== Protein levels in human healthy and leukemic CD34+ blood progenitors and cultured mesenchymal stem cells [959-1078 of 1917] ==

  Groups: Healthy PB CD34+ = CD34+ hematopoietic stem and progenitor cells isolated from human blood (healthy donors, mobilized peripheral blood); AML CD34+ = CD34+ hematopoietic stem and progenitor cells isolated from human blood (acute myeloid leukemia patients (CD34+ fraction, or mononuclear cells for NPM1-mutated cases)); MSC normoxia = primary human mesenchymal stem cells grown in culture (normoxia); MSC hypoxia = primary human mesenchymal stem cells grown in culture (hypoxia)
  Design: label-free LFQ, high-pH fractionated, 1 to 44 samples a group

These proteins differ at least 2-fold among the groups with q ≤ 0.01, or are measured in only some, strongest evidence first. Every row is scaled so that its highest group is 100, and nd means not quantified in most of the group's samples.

  ATP2B4 – Plasma membrane calcium-transporting ATPase 4: Healthy PB CD34+ = 44, AML CD34+ = 26, MSC normoxia = 75, MSC hypoxia = 100
  PICALM – Phosphatidylinositol-binding clathrin assembly protein: Healthy PB CD34+ = 25, AML CD34+ = 21, MSC normoxia = 100, MSC hypoxia = 78
  COPB2 – Coatomer subunit beta': Healthy PB CD34+ = 31, AML CD34+ = 26, MSC normoxia = 84, MSC hypoxia = 100
  GPX1 – Glutathione peroxidase 1: Healthy PB CD34+ = 56, AML CD34+ = 100, MSC normoxia = 23, MSC hypoxia = 23
  PSMD13 – 26S proteasome non-ATPase regulatory subunit 13: Healthy PB CD34+ = 46, AML CD34+ = 36, MSC normoxia = 100, MSC hypoxia = 69
  QRSL1 – Glutamyl-tRNA(Gln) amidotransferase subunit A, mitochondrial: Healthy PB CD34+ = 87, AML CD34+ = 100, MSC normoxia = 49, MSC hypoxia = 21
  GRSF1 – G-rich sequence factor 1: Healthy PB CD34+ = 20, AML CD34+ = 35, MSC normoxia = 100, MSC hypoxia = 68
  FIS1 – Mitochondrial fission 1 protein: Healthy PB CD34+ = 100, AML CD34+ = 30, MSC normoxia = 24, MSC hypoxia = 19
  ELOVL5 – Very long chain fatty acid elongase 5: Healthy PB CD34+ = 18, AML CD34+ = nd, MSC normoxia = 87, MSC hypoxia = 100
  MTF2 – Metal-response element-binding transcription factor 2: Healthy PB CD34+ = 80, AML CD34+ = 100, MSC normoxia = 16, MSC hypoxia = 38
  COG7 – Conserved oligomeric Golgi complex subunit 7: Healthy PB CD34+ = 40, AML CD34+ = 34, MSC normoxia = 100, MSC hypoxia = 87
  SEC16A – Protein transport protein Sec16A: Healthy PB CD34+ = 46, AML CD34+ = 37, MSC normoxia = 100, MSC hypoxia = 95
  RFX5 – DNA-binding protein RFX5: Healthy PB CD34+ = 100, AML CD34+ = 100, MSC normoxia = 35, MSC hypoxia = 22
  PPP2R1A – Serine/threonine-protein phosphatase 2A 65 kDa regulatory subunit A alpha isoform: Healthy PB CD34+ = 43, AML CD34+ = 42, MSC normoxia = 89, MSC hypoxia = 100
  PRKAB1 – 5'-AMP-activated protein kinase subunit beta-1: Healthy PB CD34+ = 28, AML CD34+ = 23, MSC normoxia = 42, MSC hypoxia = 100
  HSCB – Iron-sulfur cluster co-chaperone protein HscB: Healthy PB CD34+ = 70, AML CD34+ = 97, MSC normoxia = 100, MSC hypoxia = 18
  COG1 – Conserved oligomeric Golgi complex subunit 1: Healthy PB CD34+ = 33, AML CD34+ = 37, MSC normoxia = 87, MSC hypoxia = 100
  PUS1 – Pseudouridylate synthase 1 homolog: Healthy PB CD34+ = 94, AML CD34+ = 100, MSC normoxia = 37, MSC hypoxia = 32
  ALDOA – Fructose-bisphosphate aldolase A: Healthy PB CD34+ = 36, AML CD34+ = 39, MSC normoxia = 94, MSC hypoxia = 100
  COG5 – Conserved oligomeric Golgi complex subunit 5: Healthy PB CD34+ = 30, AML CD34+ = 30, MSC normoxia = 100, MSC hypoxia = 74
  MRPL2 – Large ribosomal subunit protein uL2m: Healthy PB CD34+ = 87, AML CD34+ = 100, MSC normoxia = 55, MSC hypoxia = 24
  PEPD – Xaa-Pro dipeptidase: Healthy PB CD34+ = 23, AML CD34+ = 21, MSC normoxia = 100, MSC hypoxia = 80
  WRNIP1 – ATPase WRNIP1: Healthy PB CD34+ = 96, AML CD34+ = 100, MSC normoxia = 20, MSC hypoxia = 29
  ARHGAP5 – Rho GTPase-activating protein 5: Healthy PB CD34+ = 22, AML CD34+ = 15, MSC normoxia = 100, MSC hypoxia = 98
  CDKN2AIP – CDKN2A-interacting protein: Healthy PB CD34+ = 100, AML CD34+ = 79, MSC normoxia = 27, MSC hypoxia = 35
  PPP1R11 – E3 ubiquitin-protein ligase PPP1R11: Healthy PB CD34+ = 23, AML CD34+ = 36, MSC normoxia = 81, MSC hypoxia = 100
  POGLUT3 – Protein O-glucosyltransferase 3: Healthy PB CD34+ = 20, AML CD34+ = 25, MSC normoxia = 72, MSC hypoxia = 100
  PHF8 – Histone lysine demethylase PHF8: Healthy PB CD34+ = 100, AML CD34+ = 98, MSC normoxia = 28, MSC hypoxia = 48
  DERA – Deoxyribose-phosphate aldolase: Healthy PB CD34+ = 100, AML CD34+ = 91, MSC normoxia = 40, MSC hypoxia = 25
  EIF1 – Eukaryotic translation initiation factor 1: Healthy PB CD34+ = 32, AML CD34+ = 31, MSC normoxia = 100, MSC hypoxia = 91
  EOGT – EGF domain-specific O-linked N-acetylglucosamine transferase: Healthy PB CD34+ = 15, AML CD34+ = 33, MSC normoxia = 96, MSC hypoxia = 100
  GFI1 – Zinc finger protein Gfi-1: Healthy PB CD34+ = 24, AML CD34+ = 47, MSC normoxia = 15, MSC hypoxia = 100
  NME2 – Nucleoside diphosphate kinase B: Healthy PB CD34+ = 49, AML CD34+ = 40, MSC normoxia = 100, MSC hypoxia = 85
  INO80C – INO80 complex subunit C: Healthy PB CD34+ = 95, AML CD34+ = 100, MSC normoxia = 27, MSC hypoxia = nd
  PPP4R3A – Serine/threonine-protein phosphatase 4 regulatory subunit 3A: Healthy PB CD34+ = 98, AML CD34+ = 100, MSC normoxia = 36, MSC hypoxia = 34
  WTAP – Pre-mRNA-splicing regulator WTAP: Healthy PB CD34+ = 90, AML CD34+ = 100, MSC normoxia = 43, MSC hypoxia = 37
  IGBP1 – Immunoglobulin-binding protein 1: Healthy PB CD34+ = 30, AML CD34+ = 31, MSC normoxia = 92, MSC hypoxia = 100
  CD44 – CD44 antigen: Healthy PB CD34+ = 16, AML CD34+ = 18, MSC normoxia = 48, MSC hypoxia = 100
  PDXDC1 – Pyridoxal-dependent decarboxylase domain-containing protein 1: Healthy PB CD34+ = 35, AML CD34+ = 29, MSC normoxia = 100, MSC hypoxia = 93
  UQCRC2 – Cytochrome b-c1 complex subunit 2, mitochondrial: Healthy PB CD34+ = 90, AML CD34+ = 100, MSC normoxia = 35, MSC hypoxia = 29
  EMD – Emerin: Healthy PB CD34+ = 26, AML CD34+ = 32, MSC normoxia = 100, MSC hypoxia = 95
  ZNF516 – Zinc finger protein 516: Healthy PB CD34+ = 57, AML CD34+ = 100, MSC normoxia = 43, MSC hypoxia = 20
  TXNDC17 – Thioredoxin domain-containing protein 17: Healthy PB CD34+ = 27, AML CD34+ = 29, MSC normoxia = 100, MSC hypoxia = 78
  GCN1 – Stalled ribosome sensor GCN1: Healthy PB CD34+ = 54, AML CD34+ = 39, MSC normoxia = 100, MSC hypoxia = 78
  SNX12 – Sorting nexin-12: Healthy PB CD34+ = 29, AML CD34+ = 29, MSC normoxia = 67, MSC hypoxia = 100
  LOXL2 – Lysyl oxidase homolog 2: Healthy PB CD34+ = nd, AML CD34+ = nd, MSC normoxia = 100, MSC hypoxia = 48
  AIMP1 – Aminoacyl tRNA synthase complex-interacting multifunctional protein 1: Healthy PB CD34+ = 44, AML CD34+ = 38, MSC normoxia = 100, MSC hypoxia = 83
  BRMS1 – Breast cancer metastasis-suppressor 1: Healthy PB CD34+ = 80, AML CD34+ = 100, MSC normoxia = nd, MSC hypoxia = 26
  PRKAA1 – 5'-AMP-activated protein kinase catalytic subunit alpha-1: Healthy PB CD34+ = 46, AML CD34+ = 39, MSC normoxia = 87, MSC hypoxia = 100
  FAM78A – Protein FAM78A: Healthy PB CD34+ = nd, AML CD34+ = 26, MSC normoxia = 18, MSC hypoxia = 100
  DDX60 – Probable ATP-dependent RNA helicase DDX60: Healthy PB CD34+ = 100, AML CD34+ = 57, MSC normoxia = 15, MSC hypoxia = 14
  THOC7 – THO complex subunit 7: Healthy PB CD34+ = 71, AML CD34+ = 100, MSC normoxia = 33, MSC hypoxia = 61
  ATP5PD – ATP synthase peripheral stalk subunit d, mitochondrial: Healthy PB CD34+ = 66, AML CD34+ = 100, MSC normoxia = 34, MSC hypoxia = 54
  LENG1 – Leukocyte receptor cluster member 1: Healthy PB CD34+ = 26, AML CD34+ = 100, MSC normoxia = 37, MSC hypoxia = 33
  PSMC5 – 26S proteasome regulatory subunit 8: Healthy PB CD34+ = 57, AML CD34+ = 43, MSC normoxia = 91, MSC hypoxia = 100
  TRMT10C – tRNA methyltransferase 10 homolog C: Healthy PB CD34+ = 100, AML CD34+ = 77, MSC normoxia = 40, MSC hypoxia = 19
  MCM5 – DNA replication licensing factor MCM5: Healthy PB CD34+ = 74, AML CD34+ = 100, MSC normoxia = 20, MSC hypoxia = 27
  KTN1 – Kinectin: Healthy PB CD34+ = 38, AML CD34+ = 40, MSC normoxia = 98, MSC hypoxia = 100
  KDM3B – Lysine-specific demethylase 3B: Healthy PB CD34+ = 100, AML CD34+ = 95, MSC normoxia = 34, MSC hypoxia = 48
  NDEL1 – Nuclear distribution protein nudE-like 1: Healthy PB CD34+ = 14, AML CD34+ = 14, MSC normoxia = 22, MSC hypoxia = 100
  KDM6A – Lysine-specific demethylase 6A: Healthy PB CD34+ = 67, AML CD34+ = 100, MSC normoxia = 34, MSC hypoxia = 53
  GLRX3 – Glutaredoxin-3: Healthy PB CD34+ = 38, AML CD34+ = 32, MSC normoxia = 100, MSC hypoxia = 89
  HGS – Hepatocyte growth factor-regulated tyrosine kinase substrate: Healthy PB CD34+ = 30, AML CD34+ = 37, MSC normoxia = 100, MSC hypoxia = 94
  PHF3 – PHD finger protein 3: Healthy PB CD34+ = 100, AML CD34+ = 93, MSC normoxia = 35, MSC hypoxia = 48
  NHLRC2 – NHL repeat-containing protein 2: Healthy PB CD34+ = 27, AML CD34+ = 34, MSC normoxia = 100, MSC hypoxia = 88
  PNPT1 – Polyribonucleotide nucleotidyltransferase 1, mitochondrial: Healthy PB CD34+ = 69, AML CD34+ = 90, MSC normoxia = 100, MSC hypoxia = 21
  GNA15 – Guanine nucleotide-binding protein subunit alpha-15: Healthy PB CD34+ = 48, AML CD34+ = 100, MSC normoxia = 24, MSC hypoxia = 39
  PYGB – Glycogen phosphorylase, brain form: Healthy PB CD34+ = 32, AML CD34+ = 25, MSC normoxia = 100, MSC hypoxia = 65
  TRMT1L – tRNA (guanine(27)-N(2))-dimethyltransferase: Healthy PB CD34+ = 79, AML CD34+ = 100, MSC normoxia = 34, MSC hypoxia = 44
  ACTR10 – Actin-related protein 10: Healthy PB CD34+ = 38, AML CD34+ = 32, MSC normoxia = 100, MSC hypoxia = 80
  VCP – Transitional endoplasmic reticulum ATPase: Healthy PB CD34+ = 51, AML CD34+ = 42, MSC normoxia = 100, MSC hypoxia = 94
  HMGCL – Hydroxymethylglutaryl-CoA lyase, mitochondrial: Healthy PB CD34+ = 90, AML CD34+ = 100, MSC normoxia = 33, MSC hypoxia = 34
  NARS2 – Asparaginyl-tRNA synthetase: Healthy PB CD34+ = 100, AML CD34+ = 95, MSC normoxia = 21, MSC hypoxia = 28
  CARMIL1 – F-actin-uncapping protein LRRC16A: Healthy PB CD34+ = 22, AML CD34+ = 14, MSC normoxia = 74, MSC hypoxia = 100
  EIF4G2 – Eukaryotic translation initiation factor 4 gamma 2: Healthy PB CD34+ = 38, AML CD34+ = 35, MSC normoxia = 98, MSC hypoxia = 100
  ALDH1B1 – Aldehyde dehydrogenase X, mitochondrial: Healthy PB CD34+ = 29, AML CD34+ = 20, MSC normoxia = 100, MSC hypoxia = 60
  SDF2 – Stromal cell-derived factor 2: Healthy PB CD34+ = 14, AML CD34+ = 22, MSC normoxia = 68, MSC hypoxia = 100
  POLR1B – DNA-directed RNA polymerase I subunit RPA2: Healthy PB CD34+ = 86, AML CD34+ = 100, MSC normoxia = 40, MSC hypoxia = 26
  MCM6 – DNA replication licensing factor MCM6: Healthy PB CD34+ = 90, AML CD34+ = 100, MSC normoxia = 21, MSC hypoxia = 30
  TMF1 – TATA element modulatory factor: Healthy PB CD34+ = 25, AML CD34+ = 35, MSC normoxia = 100, MSC hypoxia = 77
  ZYX – Zyxin: Healthy PB CD34+ = 20, AML CD34+ = 21, MSC normoxia = 100, MSC hypoxia = 76
  WDR89 – WD repeat-containing protein 89: Healthy PB CD34+ = 100, AML CD34+ = 96, MSC normoxia = 28, MSC hypoxia = 42
  GTF3C4 – General transcription factor 3C polypeptide 4: Healthy PB CD34+ = 100, AML CD34+ = 91, MSC normoxia = 27, MSC hypoxia = 40
  ARHGDIA – Rho GDP-dissociation inhibitor 1: Healthy PB CD34+ = 26, AML CD34+ = 30, MSC normoxia = 71, MSC hypoxia = 100
  CYC1 – Cytochrome c1, heme protein, mitochondrial: Healthy PB CD34+ = 100, AML CD34+ = 91, MSC normoxia = 32, MSC hypoxia = 29
  SLC9A1 – Sodium/hydrogen exchanger 1: Healthy PB CD34+ = nd, AML CD34+ = 20, MSC normoxia = 58, MSC hypoxia = 100
  SYAP1 – Synapse-associated protein 1: Healthy PB CD34+ = 27, AML CD34+ = 23, MSC normoxia = 100, MSC hypoxia = 71
  DBT – Lipoamide acyltransferase component of branched-chain alpha-keto acid dehydrogenase complex, mitochondrial: Healthy PB CD34+ = 76, AML CD34+ = 100, MSC normoxia = 34, MSC hypoxia = 36
  ZNF644 – Zinc finger protein 644: Healthy PB CD34+ = 89, AML CD34+ = 100, MSC normoxia = 29, MSC hypoxia = 40
  ANO10 – Anoctamin-10: Healthy PB CD34+ = 15, AML CD34+ = 15, MSC normoxia = 57, MSC hypoxia = 100
  TBC1D20 – TBC1 domain family member 20: Healthy PB CD34+ = 21, AML CD34+ = 25, MSC normoxia = 75, MSC hypoxia = 100
  GPX8 – Probable glutathione peroxidase 8: Healthy PB CD34+ = nd, AML CD34+ = nd, MSC normoxia = 100, MSC hypoxia = 20
  ASH1L – Histone-lysine N-methyltransferase ASH1L: Healthy PB CD34+ = 100, AML CD34+ = 25, MSC normoxia = nd, MSC hypoxia = nd
  ZC3H13 – Zinc finger CCCH domain-containing protein 13: Healthy PB CD34+ = 69, AML CD34+ = 100, MSC normoxia = 51, MSC hypoxia = 40
  RPUSD3 – Mitochondrial mRNA pseudouridine synthase RPUSD3: Healthy PB CD34+ = 79, AML CD34+ = 100, MSC normoxia = 14, MSC hypoxia = nd
  RPL17 – Large ribosomal subunit protein uL22: Healthy PB CD34+ = 48, AML CD34+ = 39, MSC normoxia = 85, MSC hypoxia = 100
  EPS8L2 – Epidermal growth factor receptor kinase substrate 8-like protein 2: Healthy PB CD34+ = nd, AML CD34+ = nd, MSC normoxia = 100, MSC hypoxia = 29
  NLRX1 – NLR family member X1: Healthy PB CD34+ = 95, AML CD34+ = 100, MSC normoxia = 20, MSC hypoxia = 34
  RSBN1L – Lysine-specific demethylase RSBN1L: Healthy PB CD34+ = 100, AML CD34+ = 91, MSC normoxia = 35, MSC hypoxia = 28
  PLCB3 – 1-phosphatidylinositol 4,5-bisphosphate phosphodiesterase beta-3: Healthy PB CD34+ = 28, AML CD34+ = 22, MSC normoxia = 100, MSC hypoxia = 79
  HTATSF1 – 17S U2 SnRNP complex component HTATSF1: Healthy PB CD34+ = 69, AML CD34+ = 100, MSC normoxia = 32, MSC hypoxia = 36
  SARS1 – Serine--tRNA ligase, cytoplasmic: Healthy PB CD34+ = 42, AML CD34+ = 33, MSC normoxia = 97, MSC hypoxia = 100
  RNF220 – E3 ubiquitin-protein ligase RNF220: Healthy PB CD34+ = 63, AML CD34+ = 100, MSC normoxia = 33, MSC hypoxia = 43
  KPNB1 – Importin subunit beta-1: Healthy PB CD34+ = 66, AML CD34+ = 47, MSC normoxia = 100, MSC hypoxia = 89
  MTG1 – Mitochondrial ribosome-associated GTPase 1: Healthy PB CD34+ = 100, AML CD34+ = 80, MSC normoxia = 28, MSC hypoxia = 19
  TIMM9 – Mitochondrial import inner membrane translocase subunit Tim9: Healthy PB CD34+ = 80, AML CD34+ = 100, MSC normoxia = 62, MSC hypoxia = 26
  ATP2A2 – Sarcoplasmic/endoplasmic reticulum calcium ATPase 2: Healthy PB CD34+ = 32, AML CD34+ = 35, MSC normoxia = 100, MSC hypoxia = 89
  ABI2 – Abl interactor 2: Healthy PB CD34+ = 32, AML CD34+ = 16, MSC normoxia = 92, MSC hypoxia = 100
  DCTN4 – Dynactin subunit 4: Healthy PB CD34+ = 49, AML CD34+ = 34, MSC normoxia = 100, MSC hypoxia = 91
  TPP1 – Tripeptidyl-peptidase 1: Healthy PB CD34+ = 68, AML CD34+ = 100, MSC normoxia = 27, MSC hypoxia = 42
  LTBP2 – Latent-transforming growth factor beta-binding protein 2: Healthy PB CD34+ = nd, AML CD34+ = nd, MSC normoxia = 100, MSC hypoxia = 28
  EIF2A – Eukaryotic translation initiation factor 2A: Healthy PB CD34+ = 42, AML CD34+ = 34, MSC normoxia = 100, MSC hypoxia = 73
  POFUT1 – GDP-fucose protein O-fucosyltransferase 1: Healthy PB CD34+ = 28, AML CD34+ = 30, MSC normoxia = 78, MSC hypoxia = 100
  RBBP5 – Retinoblastoma-binding protein 5: Healthy PB CD34+ = 86, AML CD34+ = 100, MSC normoxia = 35, MSC hypoxia = 40
  DPCD – Protein DPCD: Healthy PB CD34+ = nd, AML CD34+ = 16, MSC normoxia = 100, MSC hypoxia = 82
  PIKFYVE – 1-phosphatidylinositol 3-phosphate 5-kinase: Healthy PB CD34+ = 79, AML CD34+ = 100, MSC normoxia = 30, MSC hypoxia = 32
  PYURF – Protein preY, mitochondrial: Healthy PB CD34+ = 100, AML CD34+ = 97, MSC normoxia = 39, MSC hypoxia = 17
  NAGLU – Alpha-N-acetylglucosaminidase: Healthy PB CD34+ = 27, AML CD34+ = 18, MSC normoxia = 100, MSC hypoxia = 52
  FCHSD1 – F-BAR and double SH3 domains protein 1: Healthy PB CD34+ = 39, AML CD34+ = 24, MSC normoxia = 96, MSC hypoxia = 100
  KDM1B – Lysine-specific histone demethylase 2: Healthy PB CD34+ = 73, AML CD34+ = 100, MSC normoxia = 37, MSC hypoxia = 31